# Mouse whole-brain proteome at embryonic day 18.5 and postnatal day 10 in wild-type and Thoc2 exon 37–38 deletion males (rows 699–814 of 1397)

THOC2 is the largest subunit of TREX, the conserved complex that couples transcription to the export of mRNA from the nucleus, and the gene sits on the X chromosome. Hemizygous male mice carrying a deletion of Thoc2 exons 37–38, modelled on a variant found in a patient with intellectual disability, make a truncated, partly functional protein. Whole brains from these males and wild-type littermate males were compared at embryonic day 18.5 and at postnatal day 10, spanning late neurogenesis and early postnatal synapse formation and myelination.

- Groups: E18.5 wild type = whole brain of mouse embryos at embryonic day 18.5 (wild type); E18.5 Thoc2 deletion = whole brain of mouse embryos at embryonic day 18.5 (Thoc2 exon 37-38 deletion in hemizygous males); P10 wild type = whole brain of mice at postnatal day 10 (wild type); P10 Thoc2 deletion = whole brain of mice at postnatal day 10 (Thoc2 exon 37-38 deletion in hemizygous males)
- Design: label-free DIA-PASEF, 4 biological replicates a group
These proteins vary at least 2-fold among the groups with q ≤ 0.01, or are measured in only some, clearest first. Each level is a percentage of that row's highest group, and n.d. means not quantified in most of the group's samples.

{"gene": "Rpl23", "accession": "P62830", "E18.5 wild type": 100, "E18.5 Thoc2 deletion": 60, "P10 wild type": 31, "P10 Thoc2 deletion": 27}
{"gene": "Me1", "accession": "P06801", "E18.5 wild type": 35, "E18.5 Thoc2 deletion": 25, "P10 wild type": 100, "P10 Thoc2 deletion": 93}
{"gene": "Slk", "accession": "O54988", "E18.5 wild type": 28, "E18.5 Thoc2 deletion": "n.d.", "P10 wild type": 77, "P10 Thoc2 deletion": 100}
{"gene": "Hnrnpk", "accession": "P61979", "E18.5 wild type": 100, "E18.5 Thoc2 deletion": 95, "P10 wild type": 30, "P10 Thoc2 deletion": 33}
{"gene": "Fabp3", "accession": "P11404", "E18.5 wild type": 37, "E18.5 Thoc2 deletion": 30, "P10 wild type": 96, "P10 Thoc2 deletion": 100}
{"gene": "Nisch", "accession": "Q80TM9", "E18.5 wild type": 15, "E18.5 Thoc2 deletion": 43, "P10 wild type": 100, "P10 Thoc2 deletion": 65}
{"gene": "Rps19", "accession": "Q9CZX8", "E18.5 wild type": 100, "E18.5 Thoc2 deletion": 97, "P10 wild type": 47, "P10 Thoc2 deletion": 34}
{"gene": "Uqcrq", "accession": "Q9CQ69", "E18.5 wild type": 28, "E18.5 Thoc2 deletion": 33, "P10 wild type": 92, "P10 Thoc2 deletion": 100}
{"gene": "Cnpy2", "accession": "Q9QXT0", "E18.5 wild type": 86, "E18.5 Thoc2 deletion": 100, "P10 wild type": 36, "P10 Thoc2 deletion": 29}
{"gene": "Nup62", "accession": "Q63850", "E18.5 wild type": 100, "E18.5 Thoc2 deletion": 71, "P10 wild type": 28, "P10 Thoc2 deletion": 23}
{"gene": "Osbpl5", "accession": "Q9ER64", "E18.5 wild type": 100, "E18.5 Thoc2 deletion": 90, "P10 wild type": 32, "P10 Thoc2 deletion": 34}
{"gene": "Gabrb2", "accession": "P63137", "E18.5 wild type": 28, "E18.5 Thoc2 deletion": 33, "P10 wild type": 100, "P10 Thoc2 deletion": 82}
{"gene": "Fdft1", "accession": "P53798", "E18.5 wild type": 91, "E18.5 Thoc2 deletion": 100, "P10 wild type": 12, "P10 Thoc2 deletion": 18}
{"gene": "Dnmt1", "accession": "P13864", "E18.5 wild type": 61, "E18.5 Thoc2 deletion": 100, "P10 wild type": 31, "P10 Thoc2 deletion": 19}
{"gene": "Rpl27a", "accession": "P14115", "E18.5 wild type": 100, "E18.5 Thoc2 deletion": 78, "P10 wild type": 37, "P10 Thoc2 deletion": 27}
{"gene": "Cpne9", "accession": "Q1RLL3", "E18.5 wild type": 38, "E18.5 Thoc2 deletion": 25, "P10 wild type": 94, "P10 Thoc2 deletion": 100}
{"gene": "Ensa", "accession": "P60840", "E18.5 wild type": 20, "E18.5 Thoc2 deletion": 84, "P10 wild type": 100, "P10 Thoc2 deletion": 87}
{"gene": "Ndufb7", "accession": "Q9CR61", "E18.5 wild type": 34, "E18.5 Thoc2 deletion": 29, "P10 wild type": 100, "P10 Thoc2 deletion": 86}
{"gene": "Fech", "accession": "P22315", "E18.5 wild type": 26, "E18.5 Thoc2 deletion": 21, "P10 wild type": 100, "P10 Thoc2 deletion": 83}
{"gene": "Adgrb3", "accession": "Q80ZF8", "E18.5 wild type": 94, "E18.5 Thoc2 deletion": 12, "P10 wild type": 64, "P10 Thoc2 deletion": 100}
{"gene": "Lama1", "accession": "P19137", "E18.5 wild type": 28, "E18.5 Thoc2 deletion": 47, "P10 wild type": 55, "P10 Thoc2 deletion": 100}
{"gene": "Ttc1", "accession": "Q91Z38", "E18.5 wild type": 38, "E18.5 Thoc2 deletion": 100, "P10 wild type": 23, "P10 Thoc2 deletion": 17}
{"gene": "Ssb", "accession": "P32067", "E18.5 wild type": 100, "E18.5 Thoc2 deletion": 87, "P10 wild type": 35, "P10 Thoc2 deletion": 42}
{"gene": "Clu", "accession": "Q06890", "E18.5 wild type": 24, "E18.5 Thoc2 deletion": 20, "P10 wild type": 100, "P10 Thoc2 deletion": 91}
{"gene": "Rdh14", "accession": "Q9ERI6", "E18.5 wild type": 38, "E18.5 Thoc2 deletion": 21, "P10 wild type": 88, "P10 Thoc2 deletion": 100}
{"gene": "Pdhx", "accession": "Q8BKZ9", "E18.5 wild type": 34, "E18.5 Thoc2 deletion": 18, "P10 wild type": 100, "P10 Thoc2 deletion": 86}
{"gene": "Nebl", "accession": "Q9DC07", "E18.5 wild type": 20, "E18.5 Thoc2 deletion": 50, "P10 wild type": 100, "P10 Thoc2 deletion": 94}
{"gene": "Mapk10", "accession": "Q61831", "E18.5 wild type": 40, "E18.5 Thoc2 deletion": 29, "P10 wild type": 88, "P10 Thoc2 deletion": 100}
{"gene": "Suclg1", "accession": "Q9WUM5", "E18.5 wild type": 19, "E18.5 Thoc2 deletion": 16, "P10 wild type": 84, "P10 Thoc2 deletion": 100}
{"gene": "Eif4a3", "accession": "Q91VC3", "E18.5 wild type": 92, "E18.5 Thoc2 deletion": 100, "P10 wild type": 32, "P10 Thoc2 deletion": 45}
{"gene": "Ubxn7", "accession": "Q6P5G6", "E18.5 wild type": 56, "E18.5 Thoc2 deletion": 100, "P10 wild type": 19, "P10 Thoc2 deletion": 24}
{"gene": "Cpsf6", "accession": "Q6NVF9", "E18.5 wild type": 100, "E18.5 Thoc2 deletion": 90, "P10 wild type": 29, "P10 Thoc2 deletion": 34}
{"gene": "Sptb", "accession": "P15508", "E18.5 wild type": 26, "E18.5 Thoc2 deletion": 33, "P10 wild type": 98, "P10 Thoc2 deletion": 100}
{"gene": "Dock4", "accession": "P59764", "E18.5 wild type": 22, "E18.5 Thoc2 deletion": 100, "P10 wild type": 87, "P10 Thoc2 deletion": 89}
{"gene": "Cox6b1", "accession": "P56391", "E18.5 wild type": 19, "E18.5 Thoc2 deletion": 22, "P10 wild type": 100, "P10 Thoc2 deletion": 85}
{"gene": "Cst3", "accession": "P21460", "E18.5 wild type": 29, "E18.5 Thoc2 deletion": 45, "P10 wild type": 100, "P10 Thoc2 deletion": 74}
{"gene": "Mrps34", "accession": "Q9JIK9", "E18.5 wild type": 18, "E18.5 Thoc2 deletion": 16, "P10 wild type": 64, "P10 Thoc2 deletion": 100}
{"gene": "Rpl22", "accession": "P67984", "E18.5 wild type": 82, "E18.5 Thoc2 deletion": 100, "P10 wild type": 36, "P10 Thoc2 deletion": 33}
{"gene": "Dkc1", "accession": "Q9ESX5", "E18.5 wild type": 100, "E18.5 Thoc2 deletion": 51, "P10 wild type": 24, "P10 Thoc2 deletion": 26}
{"gene": "Tf", "accession": "Q921I1", "E18.5 wild type": 100, "E18.5 Thoc2 deletion": 89, "P10 wild type": 38, "P10 Thoc2 deletion": 31}
{"gene": "Ppp1r7", "accession": "Q3UM45", "E18.5 wild type": 35, "E18.5 Thoc2 deletion": 45, "P10 wild type": 77, "P10 Thoc2 deletion": 100}
{"gene": "Tubb6", "accession": "Q922F4", "E18.5 wild type": 80, "E18.5 Thoc2 deletion": 100, "P10 wild type": 35, "P10 Thoc2 deletion": 36}
{"gene": "Cmip", "accession": "Q9D486", "E18.5 wild type": 100, "E18.5 Thoc2 deletion": 62, "P10 wild type": 22, "P10 Thoc2 deletion": 19}
{"gene": "Ttc5", "accession": "Q99LG4", "E18.5 wild type": 100, "E18.5 Thoc2 deletion": 53, "P10 wild type": 13, "P10 Thoc2 deletion": 18}
{"gene": "Wdr1", "accession": "O88342", "E18.5 wild type": 39, "E18.5 Thoc2 deletion": 46, "P10 wild type": 97, "P10 Thoc2 deletion": 100}
{"gene": "Ncbp1", "accession": "Q3UYV9", "E18.5 wild type": 86, "E18.5 Thoc2 deletion": 100, "P10 wild type": 31, "P10 Thoc2 deletion": 31}
{"gene": "Dync1i1", "accession": "O88485", "E18.5 wild type": 24, "E18.5 Thoc2 deletion": 47, "P10 wild type": 81, "P10 Thoc2 deletion": 100}
{"gene": "Ubxn6", "accession": "Q99PL6", "E18.5 wild type": 19, "E18.5 Thoc2 deletion": 34, "P10 wild type": 84, "P10 Thoc2 deletion": 100}
{"gene": "Cplx2", "accession": "P84086", "E18.5 wild type": 24, "E18.5 Thoc2 deletion": 16, "P10 wild type": 100, "P10 Thoc2 deletion": 77}
{"gene": "Mocs3", "accession": "A2BDX3", "E18.5 wild type": 100, "E18.5 Thoc2 deletion": 81, "P10 wild type": 22, "P10 Thoc2 deletion": 25}
{"gene": "Rap1gap2", "accession": "Q5SVL6", "E18.5 wild type": 25, "E18.5 Thoc2 deletion": 26, "P10 wild type": 86, "P10 Thoc2 deletion": 100}
{"gene": "Mpc2", "accession": "Q9D023", "E18.5 wild type": 26, "E18.5 Thoc2 deletion": 42, "P10 wild type": 100, "P10 Thoc2 deletion": 86}
{"gene": "Camk2g", "accession": "Q923T9", "E18.5 wild type": 37, "E18.5 Thoc2 deletion": 35, "P10 wild type": 90, "P10 Thoc2 deletion": 100}
{"gene": "Bclaf1", "accession": "Q8K019", "E18.5 wild type": 99, "E18.5 Thoc2 deletion": 100, "P10 wild type": 37, "P10 Thoc2 deletion": 39}
{"gene": "Set", "accession": "Q9EQU5", "E18.5 wild type": 86, "E18.5 Thoc2 deletion": 100, "P10 wild type": 36, "P10 Thoc2 deletion": 37}
{"gene": "Gdpd1", "accession": "Q9CRY7", "E18.5 wild type": 92, "E18.5 Thoc2 deletion": 100, "P10 wild type": 40, "P10 Thoc2 deletion": 33}
{"gene": "Ndufb5", "accession": "Q9CQH3", "E18.5 wild type": 23, "E18.5 Thoc2 deletion": 33, "P10 wild type": 100, "P10 Thoc2 deletion": 86}
{"gene": "Stxbp5l", "accession": "Q5DQR4", "E18.5 wild type": 26, "E18.5 Thoc2 deletion": 41, "P10 wild type": 99, "P10 Thoc2 deletion": 100}
{"gene": "Sh3bgrl", "accession": "Q9JJU8", "E18.5 wild type": 100, "E18.5 Thoc2 deletion": 79, "P10 wild type": 34, "P10 Thoc2 deletion": 33}
{"gene": "Rad21", "accession": "Q61550", "E18.5 wild type": 89, "E18.5 Thoc2 deletion": 100, "P10 wild type": 28, "P10 Thoc2 deletion": 22}
{"gene": "Atp5po", "accession": "Q9DB20", "E18.5 wild type": 39, "E18.5 Thoc2 deletion": 36, "P10 wild type": 100, "P10 Thoc2 deletion": 98}
{"gene": "Pak2", "accession": "Q8CIN4", "E18.5 wild type": 100, "E18.5 Thoc2 deletion": 88, "P10 wild type": 35, "P10 Thoc2 deletion": 34}
{"gene": "Pik3r1", "accession": "P26450", "E18.5 wild type": 100, "E18.5 Thoc2 deletion": 77, "P10 wild type": 17, "P10 Thoc2 deletion": 18}
{"gene": "Dnajc9", "accession": "Q91WN1", "E18.5 wild type": 100, "E18.5 Thoc2 deletion": 88, "P10 wild type": 26, "P10 Thoc2 deletion": 23}
{"gene": "Polr2g", "accession": "P62488", "E18.5 wild type": 70, "E18.5 Thoc2 deletion": 100, "P10 wild type": 17, "P10 Thoc2 deletion": 19}
{"gene": "Gstm1", "accession": "P10649", "E18.5 wild type": 34, "E18.5 Thoc2 deletion": 31, "P10 wild type": 89, "P10 Thoc2 deletion": 100}
{"gene": "Oplah", "accession": "Q8K010", "E18.5 wild type": 54, "E18.5 Thoc2 deletion": 19, "P10 wild type": 68, "P10 Thoc2 deletion": 100}
{"gene": "Nipsnap2", "accession": "O55126", "E18.5 wild type": 29, "E18.5 Thoc2 deletion": 22, "P10 wild type": 100, "P10 Thoc2 deletion": 93}
{"gene": "Mbd3", "accession": "Q9Z2D8", "E18.5 wild type": 92, "E18.5 Thoc2 deletion": 100, "P10 wild type": 25, "P10 Thoc2 deletion": 36}
{"gene": "Slc25a5", "accession": "P51881", "E18.5 wild type": 29, "E18.5 Thoc2 deletion": 39, "P10 wild type": 90, "P10 Thoc2 deletion": 100}
{"gene": "Hnrnpl", "accession": "Q8R081", "E18.5 wild type": 59, "E18.5 Thoc2 deletion": 100, "P10 wild type": 31, "P10 Thoc2 deletion": 34}
{"gene": "Gpsm1", "accession": "Q6IR34", "E18.5 wild type": 100, "E18.5 Thoc2 deletion": 62, "P10 wild type": 32, "P10 Thoc2 deletion": 32}
{"gene": "Cbarp", "accession": "Q66L44", "E18.5 wild type": 13, "E18.5 Thoc2 deletion": "n.d.", "P10 wild type": 60, "P10 Thoc2 deletion": 100}
{"gene": "Aak1", "accession": "Q3UHJ0", "E18.5 wild type": 34, "E18.5 Thoc2 deletion": 25, "P10 wild type": 100, "P10 Thoc2 deletion": 88}
{"gene": "Pitpnm1", "accession": "O35954", "E18.5 wild type": 35, "E18.5 Thoc2 deletion": 34, "P10 wild type": 100, "P10 Thoc2 deletion": 87}
{"gene": "Cyc1", "accession": "Q9D0M3", "E18.5 wild type": 31, "E18.5 Thoc2 deletion": 29, "P10 wild type": 100, "P10 Thoc2 deletion": 91}
{"gene": "Gnao1", "accession": "P18872", "E18.5 wild type": 43, "E18.5 Thoc2 deletion": 40, "P10 wild type": 96, "P10 Thoc2 deletion": 100}
{"gene": "Mest", "accession": "Q07646", "E18.5 wild type": 82, "E18.5 Thoc2 deletion": 100, "P10 wild type": 35, "P10 Thoc2 deletion": 20}
{"gene": "Penk", "accession": "P22005", "E18.5 wild type": 15, "E18.5 Thoc2 deletion": "n.d.", "P10 wild type": 100, "P10 Thoc2 deletion": 75}
{"gene": "Hnrnpm", "accession": "Q9D0E1", "E18.5 wild type": 88, "E18.5 Thoc2 deletion": 100, "P10 wild type": 35, "P10 Thoc2 deletion": 35}
{"gene": "Rhot2", "accession": "Q8JZN7", "E18.5 wild type": 19, "E18.5 Thoc2 deletion": 86, "P10 wild type": 70, "P10 Thoc2 deletion": 100}
{"gene": "Rps18", "accession": "P62270", "E18.5 wild type": 100, "E18.5 Thoc2 deletion": 88, "P10 wild type": 43, "P10 Thoc2 deletion": 38}
{"gene": "Sf1", "accession": "Q64213", "E18.5 wild type": 100, "E18.5 Thoc2 deletion": 87, "P10 wild type": 29, "P10 Thoc2 deletion": 37}
{"gene": "Rcn3", "accession": "Q8BH97", "E18.5 wild type": 100, "E18.5 Thoc2 deletion": 83, "P10 wild type": 17, "P10 Thoc2 deletion": 16}
{"gene": "Map2k4", "accession": "P47809", "E18.5 wild type": 40, "E18.5 Thoc2 deletion": 36, "P10 wild type": 100, "P10 Thoc2 deletion": 86}
{"gene": "Adnp", "accession": "Q9Z103", "E18.5 wild type": 100, "E18.5 Thoc2 deletion": 36, "P10 wild type": 13, "P10 Thoc2 deletion": 17}
{"gene": "Pkn1", "accession": "P70268", "E18.5 wild type": 100, "E18.5 Thoc2 deletion": 56, "P10 wild type": 28, "P10 Thoc2 deletion": 18}
{"gene": "Map4", "accession": "P27546", "E18.5 wild type": 100, "E18.5 Thoc2 deletion": 85, "P10 wild type": 37, "P10 Thoc2 deletion": 33}
{"gene": "Apoo", "accession": "Q9DCZ4", "E18.5 wild type": 39, "E18.5 Thoc2 deletion": 26, "P10 wild type": 100, "P10 Thoc2 deletion": 77}
{"gene": "Pfdn1", "accession": "Q9CWM4", "E18.5 wild type": 35, "E18.5 Thoc2 deletion": 100, "P10 wild type": 29, "P10 Thoc2 deletion": 29}
{"gene": "Ephx2", "accession": "P34914", "E18.5 wild type": 40, "E18.5 Thoc2 deletion": 20, "P10 wild type": 100, "P10 Thoc2 deletion": 96}
{"gene": "Snw1", "accession": "Q9CSN1", "E18.5 wild type": 82, "E18.5 Thoc2 deletion": 100, "P10 wild type": 25, "P10 Thoc2 deletion": 29}
{"gene": "Psma4", "accession": "Q9R1P0", "E18.5 wild type": 49, "E18.5 Thoc2 deletion": 100, "P10 wild type": 29, "P10 Thoc2 deletion": 31}
{"gene": "Grm2", "accession": "Q14BI2", "E18.5 wild type": 37, "E18.5 Thoc2 deletion": 18, "P10 wild type": 93, "P10 Thoc2 deletion": 100}
{"gene": "Nqo2", "accession": "Q9JI75", "E18.5 wild type": 15, "E18.5 Thoc2 deletion": 26, "P10 wild type": 100, "P10 Thoc2 deletion": 94}
{"gene": "Pdxp", "accession": "P60487", "E18.5 wild type": 37, "E18.5 Thoc2 deletion": 54, "P10 wild type": 100, "P10 Thoc2 deletion": 99}
{"gene": "Snrpf", "accession": "P62307", "E18.5 wild type": 76, "E18.5 Thoc2 deletion": 100, "P10 wild type": 28, "P10 Thoc2 deletion": 31}
{"gene": "Stau2", "accession": "Q8CJ67", "E18.5 wild type": 100, "E18.5 Thoc2 deletion": 19, "P10 wild type": 30, "P10 Thoc2 deletion": 27}
{"gene": "Baz1b", "accession": "Q9Z277", "E18.5 wild type": 100, "E18.5 Thoc2 deletion": 73, "P10 wild type": 21, "P10 Thoc2 deletion": 29}
{"gene": "Ak5", "accession": "Q920P5", "E18.5 wild type": 33, "E18.5 Thoc2 deletion": 37, "P10 wild type": 98, "P10 Thoc2 deletion": 100}
{"gene": "Msi1", "accession": "Q61474", "E18.5 wild type": 100, "E18.5 Thoc2 deletion": "n.d.", "P10 wild type": 21, "P10 Thoc2 deletion": 22}
{"gene": "Dr1", "accession": "Q91WV0", "E18.5 wild type": 100, "E18.5 Thoc2 deletion": 70, "P10 wild type": 40, "P10 Thoc2 deletion": 25}
{"gene": "Fkbp1b", "accession": "Q9Z2I2", "E18.5 wild type": 33, "E18.5 Thoc2 deletion": 28, "P10 wild type": 78, "P10 Thoc2 deletion": 100}
{"gene": "Snrpa", "accession": "Q62189", "E18.5 wild type": 54, "E18.5 Thoc2 deletion": 100, "P10 wild type": 29, "P10 Thoc2 deletion": 33}
{"gene": "Cfdp1", "accession": "O88271", "E18.5 wild type": 71, "E18.5 Thoc2 deletion": 100, "P10 wild type": 20, "P10 Thoc2 deletion": 21}
{"gene": "Frmd4a", "accession": "Q8BIE6", "E18.5 wild type": 100, "E18.5 Thoc2 deletion": 77, "P10 wild type": 27, "P10 Thoc2 deletion": 24}
{"gene": "Osbpl1a", "accession": "Q91XL9", "E18.5 wild type": 22, "E18.5 Thoc2 deletion": 45, "P10 wild type": 96, "P10 Thoc2 deletion": 100}
{"gene": "Anxa5", "accession": "P48036", "E18.5 wild type": 44, "E18.5 Thoc2 deletion": 27, "P10 wild type": 88, "P10 Thoc2 deletion": 100}
{"gene": "Lgals1", "accession": "P16045", "E18.5 wild type": 71, "E18.5 Thoc2 deletion": 100, "P10 wild type": 31, "P10 Thoc2 deletion": 36}
{"gene": "Adgrl2", "accession": "Q8JZZ7", "E18.5 wild type": 100, "E18.5 Thoc2 deletion": 61, "P10 wild type": 20, "P10 Thoc2 deletion": 28}
{"gene": "Hnrnpu", "accession": "Q8VEK3", "E18.5 wild type": 73, "E18.5 Thoc2 deletion": 100, "P10 wild type": 40, "P10 Thoc2 deletion": 43}
{"gene": "Mob4", "accession": "Q6PEB6", "E18.5 wild type": 100, "E18.5 Thoc2 deletion": 90, "P10 wild type": 24, "P10 Thoc2 deletion": 23}
{"gene": "Prkce", "accession": "P16054", "E18.5 wild type": 28, "E18.5 Thoc2 deletion": 42, "P10 wild type": 91, "P10 Thoc2 deletion": 100}
{"gene": "Pdia4", "accession": "P08003", "E18.5 wild type": 100, "E18.5 Thoc2 deletion": 93, "P10 wild type": 36, "P10 Thoc2 deletion": 36}
{"gene": "Rras2", "accession": "P62071", "E18.5 wild type": 31, "E18.5 Thoc2 deletion": 47, "P10 wild type": 100, "P10 Thoc2 deletion": 81}
{"gene": "Pccb", "accession": "Q99MN9", "E18.5 wild type": 37, "E18.5 Thoc2 deletion": 38, "P10 wild type": 96, "P10 Thoc2 deletion": 100}